## Protein levels in healthy carotid artery, unstable carotid plaque and stable aortic arch plaque of ApoE-deficient mice

Male ApoE-/- mice on a C57BL/6J background were fed a high-fat diet and given tandem stenosis surgery, in which two ligations narrow the right carotid artery. This makes plaques there that become unstable, often with intraplaque haemorrhage. The same mice develop stable plaques in the aortic arch, while the left carotid artery stays plaque-free and serves as healthy vessel. Segments were taken after PBS perfusion, and each sample pooled tissue from several mice.

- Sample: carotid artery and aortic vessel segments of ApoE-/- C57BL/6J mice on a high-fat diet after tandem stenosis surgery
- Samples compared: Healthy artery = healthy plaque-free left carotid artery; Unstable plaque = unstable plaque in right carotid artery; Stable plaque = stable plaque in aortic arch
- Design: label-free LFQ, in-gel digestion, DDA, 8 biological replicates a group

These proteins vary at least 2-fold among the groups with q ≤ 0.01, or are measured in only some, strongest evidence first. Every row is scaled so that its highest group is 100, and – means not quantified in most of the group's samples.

Fibronectin (Fn1): Healthy artery = 3, Unstable plaque = 100, Stable plaque = 68; Ferritin light chain 1 (Ftl1): Healthy artery = 12, Unstable plaque = 100, Stable plaque = 12; Phosphoglucomutase-like protein 5 (Pgm5): Healthy artery = 100, Unstable plaque = 15, Stable plaque = 65; Fibrinogen beta chain (Fgb): Healthy artery = 10, Unstable plaque = 95, Stable plaque = 100; Immunoglobulin heavy constant mu (Ighm): Healthy artery = 16, Unstable plaque = 100, Stable plaque = 70; Fibrinogen alpha chain (Fga): Healthy artery = 13, Unstable plaque = 100, Stable plaque = 75; Pregnancy zone protein (Pzp): Healthy artery = 26, Unstable plaque = 100, Stable plaque = 50; Transgelin (Tagln): Healthy artery = 100, Unstable plaque = 30, Stable plaque = 73; Apolipoprotein A-IV (Apoa4): Healthy artery = 24, Unstable plaque = 100, Stable plaque = 49; Apolipoprotein B-100 (Apob): Healthy artery = –, Unstable plaque = 100, Stable plaque = 14; Calponin-1 (Cnn1): Healthy artery = 100, Unstable plaque = 26, Stable plaque = 81; Amine oxidase [copper-containing] 3 (Aoc3): Healthy artery = 100, Unstable plaque = 27, Stable plaque = 58; Myosin light chain kinase, smooth muscle (Mylk): Healthy artery = 100, Unstable plaque = 31, Stable plaque = 76; Tensin-1 (Tns1): Healthy artery = 100, Unstable plaque = 39, Stable plaque = 66; Four and a half LIM domains protein 1 (Fhl1): Healthy artery = 100, Unstable plaque = 38, Stable plaque = 73; EH domain-containing protein 2 (Ehd2): Healthy artery = 100, Unstable plaque = 42, Stable plaque = 58; Asporin (Aspn): Healthy artery = 100, Unstable plaque = 63, Stable plaque = 35; Protein disulfide-isomerase (P4hb): Healthy artery = 27, Unstable plaque = 100, Stable plaque = 44; Decorin (Dcn): Healthy artery = 100, Unstable plaque = 55, Stable plaque = 43; Vinculin (Vcl): Healthy artery = 100, Unstable plaque = 37, Stable plaque = 80; Caveolae-associated protein 3 (Cavin3): Healthy artery = 100, Unstable plaque = 34, Stable plaque = 56; Fermitin family homolog 2 (Fermt2): Healthy artery = 100, Unstable plaque = 39, Stable plaque = 73; Glutathione S-transferase Mu 1 (Gstm1): Healthy artery = 100, Unstable plaque = 44, Stable plaque = 63; Endoplasmic reticulum chaperone BiP (Hspa5): Healthy artery = 32, Unstable plaque = 100, Stable plaque = 73; Myosin-9 (Myh9): Healthy artery = 19, Unstable plaque = 100, Stable plaque = 54.
Cysteine and glycine-rich protein 1 (Csrp1): Healthy artery = 100, Unstable plaque = 27, Stable plaque = 73; Lactadherin (Mfge8): Healthy artery = 54, Unstable plaque = 35, Stable plaque = 100; Integrin alpha-8 (Itga8): Healthy artery = 100, Unstable plaque = 33, Stable plaque = 79; Complement C3 (C3): Healthy artery = 19, Unstable plaque = 100, Stable plaque = 54; Leiomodin-1 (Lmod1): Healthy artery = 100, Unstable plaque = 38, Stable plaque = 84; Protein disulfide-isomerase A6 (Pdia6): Healthy artery = 39, Unstable plaque = 100, Stable plaque = 64; Serpin H1 (Serpinh1): Healthy artery = 36, Unstable plaque = 100, Stable plaque = 52; Filamin-A (Flna): Healthy artery = 100, Unstable plaque = 36, Stable plaque = 89; Carbonyl reductase [NADPH] 2 (Cbr2): Healthy artery = 100, Unstable plaque = 43, Stable plaque = 93; Dimethylaniline monooxygenase [N-oxide-forming] 2 (Fmo2): Healthy artery = 100, Unstable plaque = 46, Stable plaque = 68; Myosin light polypeptide 6 (Myl6): Healthy artery = 100, Unstable plaque = 46, Stable plaque = 88; Synaptic vesicle membrane protein VAT-1 homolog (Vat1): Healthy artery = 31, Unstable plaque = 100, Stable plaque = 95; Dermatopontin (Dpt): Healthy artery = 100, Unstable plaque = 50, Stable plaque = 46; Dolichyl-diphosphooligosaccharide--protein glycosyltransferase subunit 2 (Rpn2): Healthy artery = 45, Unstable plaque = 100, Stable plaque = 52; Annexin A1 (Anxa1): Healthy artery = 49, Unstable plaque = 100, Stable plaque = 61; Destrin (Dstn): Healthy artery = 100, Unstable plaque = 39, Stable plaque = 69; Plastin-2 (Lcp1): Healthy artery = –, Unstable plaque = 100, Stable plaque = 41; Carbonic anhydrase 3 (Ca3): Healthy artery = 100, Unstable plaque = 62, Stable plaque = 41; Creatine kinase B-type (Ckb): Healthy artery = 100, Unstable plaque = 48, Stable plaque = 57; Myosin-11 (Myh11): Healthy artery = 100, Unstable plaque = 31, Stable plaque = 85; Murinoglobulin-1 (Mug1): Healthy artery = 30, Unstable plaque = 100, Stable plaque = 46; Ig gamma-2A chain C region secreted form (Ighg2c): Healthy artery = 42, Unstable plaque = 100, Stable plaque = 91; Clusterin (Clu): Healthy artery = –, Unstable plaque = 100, Stable plaque = 45; Laminin subunit beta-2 (Lamb2): Healthy artery = 95, Unstable plaque = 44, Stable plaque = 100; Immunoglobulin heavy constant gamma 2B (Ighg2b): Healthy artery = 47, Unstable plaque = 100, Stable plaque = 71.
Complement factor H (Cfh): Healthy artery = –, Unstable plaque = 100, Stable plaque = 48; Thrombospondin-1 (Thbs1): Healthy artery = –, Unstable plaque = 100, Stable plaque = 39; Integrin beta-1 (Itgb1): Healthy artery = 100, Unstable plaque = 47, Stable plaque = 74; Heat shock 70 kDa protein 1A (Hspa1a/Hspa1b): Healthy artery = 100, Unstable plaque = 47, Stable plaque = 70; Alpha-1-antitrypsin 1-5 (Serpina1e): Healthy artery = 44, Unstable plaque = 100, Stable plaque = 53.

Contractile smooth muscle proteins such as transgelin, calponin-1, myosin light chain kinase and leiomodin-1 are highest in the healthy carotid artery. Unstable plaque instead peaks in fibrinogen alpha chain, ferritin light chain, IgM, complement C3 and apolipoprotein B-100, the last not detected in healthy vessel. This fits haemorrhage, lipid and inflammation replacing the contractile wall. The unstable and stable plaques come from different arteries, so differences in vessel site may add to the contrast between them.